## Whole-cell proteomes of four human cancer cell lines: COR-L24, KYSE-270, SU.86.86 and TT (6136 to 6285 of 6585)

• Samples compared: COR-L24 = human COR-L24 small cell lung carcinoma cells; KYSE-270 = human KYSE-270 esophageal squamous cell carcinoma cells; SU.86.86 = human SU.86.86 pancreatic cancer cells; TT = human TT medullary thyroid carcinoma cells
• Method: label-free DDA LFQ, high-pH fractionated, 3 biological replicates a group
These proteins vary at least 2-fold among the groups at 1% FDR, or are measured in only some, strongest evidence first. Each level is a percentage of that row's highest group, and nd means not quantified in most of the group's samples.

KHDC4 (KH homology domain-containing protein 4): COR-L24 = 59, KYSE-270 = 72, SU.86.86 = 100, TT = 40; APOBEC3F (DNA dC->dU-editing enzyme APOBEC-3F): COR-L24 = 47, KYSE-270 = 100, SU.86.86 = 95, TT = 69; FAM168A (Protein FAM168A): COR-L24 = 59, KYSE-270 = 61, SU.86.86 = 38, TT = 100; PPP1R12C (Protein phosphatase 1 regulatory subunit 12C): COR-L24 = 42, KYSE-270 = 43, SU.86.86 = 84, TT = 100; ATP8A2 (Phospholipid-transporting ATPase IB): COR-L24 = 42, KYSE-270 = nd, SU.86.86 = nd, TT = 100; VAC14 (Protein VAC14 homolog): COR-L24 = 44, KYSE-270 = 52, SU.86.86 = 71, TT = 100; ZDHHC5 (Palmitoyltransferase ZDHHC5): COR-L24 = 66, KYSE-270 = 76, SU.86.86 = 100, TT = 46; NAPEPLD (N-acyl-phosphatidylethanolamine-hydrolyzing phospholipase D): COR-L24 = 40, KYSE-270 = nd, SU.86.86 = nd, TT = 100; TAF8 (Transcription initiation factor TFIID subunit 8): COR-L24 = 87, KYSE-270 = 100, SU.86.86 = 97, TT = 39; DIP2A (Disco-interacting protein 2 homolog A): COR-L24 = 80, KYSE-270 = 46, SU.86.86 = 57, TT = 100; SLC44A3 (Choline transporter-like protein 3): COR-L24 = 100, KYSE-270 = nd, SU.86.86 = 40, TT = nd; KIRREL1 (Kin of IRRE-like protein 1): COR-L24 = 72, KYSE-270 = 51, SU.86.86 = 100, TT = nd; NUP43 (Nucleoporin Nup43): COR-L24 = 89, KYSE-270 = 100, SU.86.86 = 82, TT = 40; NEDD4 (E3 ubiquitin-protein ligase NEDD4): COR-L24 = 100, KYSE-270 = 38, SU.86.86 = 38, TT = nd; ZBTB11 (Zinc finger and BTB domain-containing protein 11): COR-L24 = 49, KYSE-270 = 100, SU.86.86 = 98, TT = 54; MINDY2 (Ubiquitin carboxyl-terminal hydrolase MINDY-2): COR-L24 = 100, KYSE-270 = nd, SU.86.86 = 36, TT = nd; GNAZ (Guanine nucleotide-binding protein G(z) subunit alpha): COR-L24 = 100, KYSE-270 = nd, SU.86.86 = nd, TT = 45; MIEF2 (Mitochondrial dynamics protein MID49): COR-L24 = nd, KYSE-270 = nd, SU.86.86 = 27, TT = 100; FIZ1 (Flt3-interacting zinc finger protein 1): COR-L24 = 100, KYSE-270 = 40, SU.86.86 = nd, TT = 94; HDAC3 (Histone deacetylase 3): COR-L24 = 59, KYSE-270 = 78, SU.86.86 = 100, TT = 48; SCAMP4 (Secretory carrier-associated membrane protein 4): COR-L24 = 100, KYSE-270 = 40, SU.86.86 = 42, TT = 52; RNF19B (E3 ubiquitin-protein ligase RNF19B): COR-L24 = 100, KYSE-270 = nd, SU.86.86 = nd, TT = 32; CHCHD7 (Coiled-coil-helix-coiled-coil-helix domain-containing protein 7): COR-L24 = nd, KYSE-270 = 100, SU.86.86 = 48, TT = 46; HSDL1 (Inactive hydroxysteroid dehydrogenase-like protein 1): COR-L24 = 58, KYSE-270 = 48, SU.86.86 = 47, TT = 100; DTX3 (Probable E3 ubiquitin-protein ligase DTX3): COR-L24 = 100, KYSE-270 = nd, SU.86.86 = nd, TT = 41; TMEM175 (Endosomal/lysosomal proton channel TMEM175): COR-L24 = 87, KYSE-270 = nd, SU.86.86 = 37, TT = 100.
VPS4A (Vacuolar protein sorting-associated protein 4A): COR-L24 = 66, KYSE-270 = 49, SU.86.86 = 59, TT = 100; SLC9A8 (Sodium/hydrogen exchanger 8): COR-L24 = nd, KYSE-270 = 40, SU.86.86 = 100, TT = nd; PNPLA4 (Patatin-like phospholipase domain-containing protein 4): COR-L24 = nd, KYSE-270 = 49, SU.86.86 = 59, TT = 100; PEX19 (Peroxisomal biogenesis factor 19): COR-L24 = 79, KYSE-270 = 68, SU.86.86 = 43, TT = 100; GPATCH2 (G patch domain-containing protein 2): COR-L24 = 46, KYSE-270 = 100, SU.86.86 = nd, TT = 69; ALG9 (Alpha-1,2-mannosyltransferase ALG9): COR-L24 = 57, KYSE-270 = 50, SU.86.86 = 100, TT = 70; FAM89B (Leucine repeat adapter protein 25): COR-L24 = 100, KYSE-270 = nd, SU.86.86 = nd, TT = 38; FAM3A (Protein FAM3A): COR-L24 = 48, KYSE-270 = 60, SU.86.86 = 65, TT = 100; RPN2 (Dolichyl-diphosphooligosaccharide--protein glycosyltransferase subunit 2): COR-L24 = 43, KYSE-270 = 50, SU.86.86 = 100, TT = 64; HMGA2 (High mobility group protein HMGI-C): COR-L24 = nd, KYSE-270 = 88, SU.86.86 = 48, TT = 100; NDUFA13 (NADH dehydrogenase [ubiquinone] 1 alpha subcomplex subunit 13): COR-L24 = 50, KYSE-270 = 88, SU.86.86 = 47, TT = 100; MED30 (Mediator of RNA polymerase II transcription subunit 30): COR-L24 = 68, KYSE-270 = 84, SU.86.86 = 100, TT = 46; MYO5B (Unconventional myosin-Vb): COR-L24 = nd, KYSE-270 = 46, SU.86.86 = 64, TT = 100; MMP24 (Matrix metalloproteinase-24): COR-L24 = 100, KYSE-270 = nd, SU.86.86 = nd, TT = 35; SCHIP1/IQCJ-SCHIP1 (Schwannomin-interacting protein 1): COR-L24 = 100, KYSE-270 = 41, SU.86.86 = nd, TT = nd; ZDHHC21 (Palmitoyltransferase ZDHHC21): COR-L24 = 100, KYSE-270 = 46, SU.86.86 = 39, TT = nd; CARNMT1 (Carnosine N-methyltransferase): COR-L24 = nd, KYSE-270 = 100, SU.86.86 = 38, TT = nd; ARID4A (AT-rich interactive domain-containing protein 4A): COR-L24 = 38, KYSE-270 = 100, SU.86.86 = 40, TT = 42; TEX30 (Testis-expressed protein 30): COR-L24 = 57, KYSE-270 = 40, SU.86.86 = 100, TT = 38; DNAJB5 (DnaJ homolog subfamily B member 5): COR-L24 = 43, KYSE-270 = nd, SU.86.86 = nd, TT = 100; ADSS2 (Adenylosuccinate synthetase isozyme 2): COR-L24 = 47, KYSE-270 = 60, SU.86.86 = 100, TT = 79; FAM133B (Protein FAM133B): COR-L24 = 100, KYSE-270 = 42, SU.86.86 = 62, TT = 64; CENPN (Centromere protein N): COR-L24 = 60, KYSE-270 = 100, SU.86.86 = 35, TT = 39; TBC1D23 (TBC1 domain family member 23): COR-L24 = 100, KYSE-270 = 51, SU.86.86 = 45, TT = 87; KCNK3 (Potassium channel subfamily K member 3): COR-L24 = 100, KYSE-270 = nd, SU.86.86 = nd, TT = 42; ARAP3 (Arf-GAP with Rho-GAP domain, ANK repeat and PH domain-containing protein 3): COR-L24 = nd, KYSE-270 = 40, SU.86.86 = 100, TT = nd.
UNCX (Homeobox protein unc-4 homolog): COR-L24 = 100, KYSE-270 = 69, SU.86.86 = 33, TT = nd; ZWINT (Outer kinetochore KNL1 complex subunit ZWINT): COR-L24 = 100, KYSE-270 = 61, SU.86.86 = 35, TT = 62; AK6 (Adenylate kinase isoenzyme 6): COR-L24 = 34, KYSE-270 = 40, SU.86.86 = 100, TT = 62; ZCCHC12 (Zinc finger CCHC domain-containing protein 12): COR-L24 = nd, KYSE-270 = 100, SU.86.86 = nd, TT = 40; RPP21 (Ribonuclease P protein subunit p21): COR-L24 = 100, KYSE-270 = 33, SU.86.86 = 44, TT = nd; METRN (Meteorin): COR-L24 = 100, KYSE-270 = nd, SU.86.86 = nd, TT = 35; TANGO2 (Transport and Golgi organization protein 2 homolog): COR-L24 = 100, KYSE-270 = nd, SU.86.86 = nd, TT = 33; C6orf120 (UPF0669 protein C6orf120): COR-L24 = 44, KYSE-270 = 84, SU.86.86 = 100, TT = 65; ACTR5 (Actin-related protein 5): COR-L24 = 93, KYSE-270 = 100, SU.86.86 = 73, TT = 44; HELZ (Probable helicase with zinc finger domain): COR-L24 = 100, KYSE-270 = 76, SU.86.86 = 47, TT = 74; BICRA (BRD4-interacting chromatin-remodeling complex-associated protein): COR-L24 = 100, KYSE-270 = 70, SU.86.86 = 39, TT = 100; IFT52 (Intraflagellar transport protein 52 homolog): COR-L24 = 100, KYSE-270 = 45, SU.86.86 = nd, TT = nd; RBL1 (Retinoblastoma-like protein 1): COR-L24 = 51, KYSE-270 = 100, SU.86.86 = 60, TT = 41; PLPP1 (Phospholipid phosphatase 1): COR-L24 = nd, KYSE-270 = 100, SU.86.86 = 42, TT = nd; MSRB2 (Methionine-R-sulfoxide reductase B2, mitochondrial): COR-L24 = nd, KYSE-270 = 41, SU.86.86 = 100, TT = 88; PARP16 (Protein mono-ADP-ribosyltransferase PARP16): COR-L24 = 100, KYSE-270 = 44, SU.86.86 = nd, TT = nd; CHPT1 (Cholinephosphotransferase 1): COR-L24 = nd, KYSE-270 = 45, SU.86.86 = 90, TT = 100; CAMSAP1 (Calmodulin-regulated spectrin-associated protein 1): COR-L24 = 100, KYSE-270 = 52, SU.86.86 = 36, TT = 50; DENND4C (DENN domain-containing protein 4C): COR-L24 = 100, KYSE-270 = 82, SU.86.86 = 42, TT = 68; SDF2 (Stromal cell-derived factor 2): COR-L24 = 44, KYSE-270 = 73, SU.86.86 = 100, TT = 52; WAC (WW domain-containing adapter protein with coiled-coil): COR-L24 = 84, KYSE-270 = 100, SU.86.86 = 47, TT = 67; PTCD2 (Pentatricopeptide repeat-containing protein 2, mitochondrial): COR-L24 = nd, KYSE-270 = 100, SU.86.86 = 88, TT = 41; CDON (Cell adhesion molecule-related/down-regulated by oncogenes): COR-L24 = nd, KYSE-270 = 100, SU.86.86 = 51, TT = 43; STX1A (Syntaxin-1A): COR-L24 = 100, KYSE-270 = nd, SU.86.86 = nd, TT = 55; NME7 (Nucleoside diphosphate kinase homolog 7): COR-L24 = 100, KYSE-270 = 47, SU.86.86 = 85, TT = 80; PRPF40B (Pre-mRNA-processing factor 40 homolog B): COR-L24 = 64, KYSE-270 = 45, SU.86.86 = 58, TT = 100.
PLSCR3 (Phospholipid scramblase 3): COR-L24 = 44, KYSE-270 = 56, SU.86.86 = 100, TT = 43; ING1 (Inhibitor of growth protein 1): COR-L24 = 100, KYSE-270 = 77, SU.86.86 = 48, TT = 41; SUV39H2 (Histone-lysine N-methyltransferase SUV39H2): COR-L24 = 44, KYSE-270 = 100, SU.86.86 = 79, TT = 61; USP22 (Ubiquitin carboxyl-terminal hydrolase 22): COR-L24 = 62, KYSE-270 = 50, SU.86.86 = 100, TT = 41; HAUS7 (HAUS augmin-like complex subunit 7): COR-L24 = 100, KYSE-270 = 45, SU.86.86 = nd, TT = nd; TFDP1 (Transcription factor Dp-1): COR-L24 = 100, KYSE-270 = 67, SU.86.86 = 80, TT = 40; IFT172 (Intraflagellar transport protein 172 homolog): COR-L24 = 100, KYSE-270 = 41, SU.86.86 = nd, TT = nd; COX18 (Cytochrome c oxidase assembly protein COX18, mitochondrial): COR-L24 = nd, KYSE-270 = 43, SU.86.86 = 84, TT = 100; MEF2A (Myocyte-specific enhancer factor 2A): COR-L24 = 100, KYSE-270 = 40, SU.86.86 = nd, TT = nd; MED6 (Mediator of RNA polymerase II transcription subunit 6): COR-L24 = 42, KYSE-270 = 100, SU.86.86 = 77, TT = 49; TMEM222 (Transmembrane protein 222): COR-L24 = nd, KYSE-270 = 76, SU.86.86 = 100, TT = 37; OSTF1 (Osteoclast-stimulating factor 1): COR-L24 = 100, KYSE-270 = 70, SU.86.86 = 58, TT = 46; DRAP1 (Dr1-associated corepressor): COR-L24 = 100, KYSE-270 = 46, SU.86.86 = 76, TT = 54; ZFAND5 (AN1-type zinc finger protein 5): COR-L24 = 40, KYSE-270 = 100, SU.86.86 = nd, TT = nd; SHARPIN (Sharpin): COR-L24 = 100, KYSE-270 = nd, SU.86.86 = 40, TT = 70; ZNF691 (Zinc finger protein 691): COR-L24 = 42, KYSE-270 = 100, SU.86.86 = nd, TT = 48; RPS29 (Small ribosomal subunit protein uS14): COR-L24 = 41, KYSE-270 = 95, SU.86.86 = 100, TT = 70; TSEN2 (tRNA-splicing endonuclease subunit Sen2): COR-L24 = 45, KYSE-270 = 100, SU.86.86 = 56, TT = nd; BAHD1 (Bromo adjacent homology domain-containing 1 protein): COR-L24 = nd, KYSE-270 = 100, SU.86.86 = 55, TT = 37; SERPING1 (Plasma protease C1 inhibitor): COR-L24 = 100, KYSE-270 = 39, SU.86.86 = nd, TT = nd; SFXN4 (Sideroflexin-4): COR-L24 = 70, KYSE-270 = 85, SU.86.86 = 50, TT = 100; RWDD4 (RWD domain-containing protein 4): COR-L24 = 90, KYSE-270 = 39, SU.86.86 = 53, TT = 100; NGRN (Neugrin): COR-L24 = 45, KYSE-270 = 58, SU.86.86 = 100, TT = 46; SLC25A51 (Mitochondrial nicotinamide adenine dinucleotide transporter SLC25A51): COR-L24 = 81, KYSE-270 = 100, SU.86.86 = 66, TT = 40; DENND1A (DENN domain-containing protein 1A): COR-L24 = 40, KYSE-270 = 100, SU.86.86 = nd, TT = 72; AGGF1 (Angiogenic factor with G patch and FHA domains 1): COR-L24 = 35, KYSE-270 = 100, SU.86.86 = 87, TT = 76.
AZGP1 (Zinc-alpha-2-glycoprotein): COR-L24 = nd, KYSE-270 = nd, SU.86.86 = 39, TT = 100; KIF5A (Kinesin heavy chain isoform 5A): COR-L24 = 47, KYSE-270 = 49, SU.86.86 = nd, TT = 100; SRP19 (Signal recognition particle 19 kDa protein): COR-L24 = 100, KYSE-270 = 44, SU.86.86 = 65, TT = 84; MAP4K5 (Mitogen-activated protein kinase kinase kinase kinase 5): COR-L24 = 96, KYSE-270 = 49, SU.86.86 = 64, TT = 100; NAA38 (N-alpha-acetyltransferase 38, NatC auxiliary subunit): COR-L24 = 100, KYSE-270 = 65, SU.86.86 = 69, TT = 39; EMC6 (ER membrane protein complex subunit 6): COR-L24 = 47, KYSE-270 = 59, SU.86.86 = 100, TT = 84; MTFR1 (Mitochondrial fission regulator 1): COR-L24 = 41, KYSE-270 = 88, SU.86.86 = 100, TT = 100; CLASP2 (CLIP-associating protein 2): COR-L24 = 80, KYSE-270 = 50, SU.86.86 = 76, TT = 100; TLK1 (Serine/threonine-protein kinase tousled-like 1): COR-L24 = 47, KYSE-270 = 44, SU.86.86 = 100, TT = 98; FAM98C (Protein FAM98C): COR-L24 = 100, KYSE-270 = nd, SU.86.86 = 45, TT = 65; TMEM45B (Transmembrane protein 45B): COR-L24 = nd, KYSE-270 = nd, SU.86.86 = 48, TT = 100; METTL8 (tRNA N(3)-cytidine methyltransferase METTL8, mitochondrial): COR-L24 = nd, KYSE-270 = 100, SU.86.86 = 41, TT = nd; FRG1 (Protein FRG1): COR-L24 = 60, KYSE-270 = 95, SU.86.86 = 100, TT = 45; MLF1 (Myeloid leukemia factor 1): COR-L24 = 100, KYSE-270 = 48, SU.86.86 = nd, TT = nd; TNK2 (Activated CDC42 kinase 1): COR-L24 = 37, KYSE-270 = 64, SU.86.86 = 100, TT = nd; AGPAT2 (1-acyl-sn-glycerol-3-phosphate acyltransferase beta): COR-L24 = 37, KYSE-270 = 100, SU.86.86 = 79, TT = nd; DENND11 (DENN domain-containing protein 11): COR-L24 = 100, KYSE-270 = nd, SU.86.86 = 45, TT = 64; MCM10 (Protein MCM10 homolog): COR-L24 = 36, KYSE-270 = 100, SU.86.86 = 65, TT = nd; CENPT (Centromere protein T): COR-L24 = 65, KYSE-270 = 100, SU.86.86 = 69, TT = 48; PRKG2 (cGMP-dependent protein kinase 2): COR-L24 = 100, KYSE-270 = nd, SU.86.86 = nd, TT = 38; PLD6 (Mitochondrial cardiolipin hydrolase): COR-L24 = nd, KYSE-270 = 56, SU.86.86 = 100, TT = 41; TOR2A (Torsin-2A): COR-L24 = 100, KYSE-270 = 37, SU.86.86 = 56, TT = 40; TCERG1L (Transcription elongation regulator 1-like protein): COR-L24 = 39, KYSE-270 = nd, SU.86.86 = nd, TT = 100; MYL12A/MYL12B (Myosin regulatory light chain 12A): COR-L24 = 94, KYSE-270 = 47, SU.86.86 = 100, TT = 81; SEC22A (Vesicle-trafficking protein SEC22a): COR-L24 = 50, KYSE-270 = 100, SU.86.86 = 86, TT = 60; SLC6A15 (Sodium-dependent neutral amino acid transporter B(0)AT2): COR-L24 = 39, KYSE-270 = 100, SU.86.86 = 56, TT = nd.
ZNF143 (Zinc finger protein 143): COR-L24 = 48, KYSE-270 = 100, SU.86.86 = 65, TT = 51; ZNF668 (Zinc finger protein 668): COR-L24 = nd, KYSE-270 = 100, SU.86.86 = 65, TT = 41; TENM2 (Teneurin-2): COR-L24 = nd, KYSE-270 = 58, SU.86.86 = nd, TT = 100; KLHL13 (Kelch-like protein 13): COR-L24 = 41, KYSE-270 = 100, SU.86.86 = nd, TT = 46; NFYC (Nuclear transcription factor Y subunit gamma): COR-L24 = 100, KYSE-270 = 92, SU.86.86 = 72, TT = 48; DSC2 (Desmocollin-2): COR-L24 = 48, KYSE-270 = 99, SU.86.86 = 50, TT = 100; MRPL57 (Large ribosomal subunit protein mL63): COR-L24 = 45, KYSE-270 = 100, SU.86.86 = 72, TT = 82; ODF2L (Protein BCAP): COR-L24 = 100, KYSE-270 = 41, SU.86.86 = nd, TT = nd; TUB (Tubby protein homolog): COR-L24 = 100, KYSE-270 = 64, SU.86.86 = 40, TT = nd; YIPF1 (Protein YIPF1): COR-L24 = 46, KYSE-270 = 57, SU.86.86 = 43, TT = 100; NLGN4X/NLGN4Y (Neuroligin-4, X-linked): COR-L24 = nd, KYSE-270 = 100, SU.86.86 = nd, TT = 43; KIAA1143 (Uncharacterized protein KIAA1143): COR-L24 = 100, KYSE-270 = 41, SU.86.86 = 69, TT = nd; ATP1B2 (Sodium/potassium-transporting ATPase subunit beta-2): COR-L24 = 100, KYSE-270 = 41, SU.86.86 = nd, TT = nd; GORASP2 (Golgi reassembly-stacking protein 2): COR-L24 = 88, KYSE-270 = 48, SU.86.86 = 69, TT = 100; SIKE1 (Suppressor of IKBKE 1): COR-L24 = 100, KYSE-270 = 59, SU.86.86 = 86, TT = 44; TNRC6A (Trinucleotide repeat-containing gene 6A protein): COR-L24 = nd, KYSE-270 = 38, SU.86.86 = 100, TT = 63; PUS3 (tRNA pseudouridine(38/39) synthase): COR-L24 = 100, KYSE-270 = 96, SU.86.86 = 92, TT = 39; DERL2 (Derlin-2): COR-L24 = 48, KYSE-270 = 49, SU.86.86 = 100, TT = 58; ZCCHC17 (Zinc finger CCHC domain-containing protein 17): COR-L24 = 49, KYSE-270 = 100, SU.86.86 = 70, TT = 67; APBB2 (Amyloid beta precursor protein binding family B member 2): COR-L24 = 53, KYSE-270 = 85, SU.86.86 = 100, TT = 40.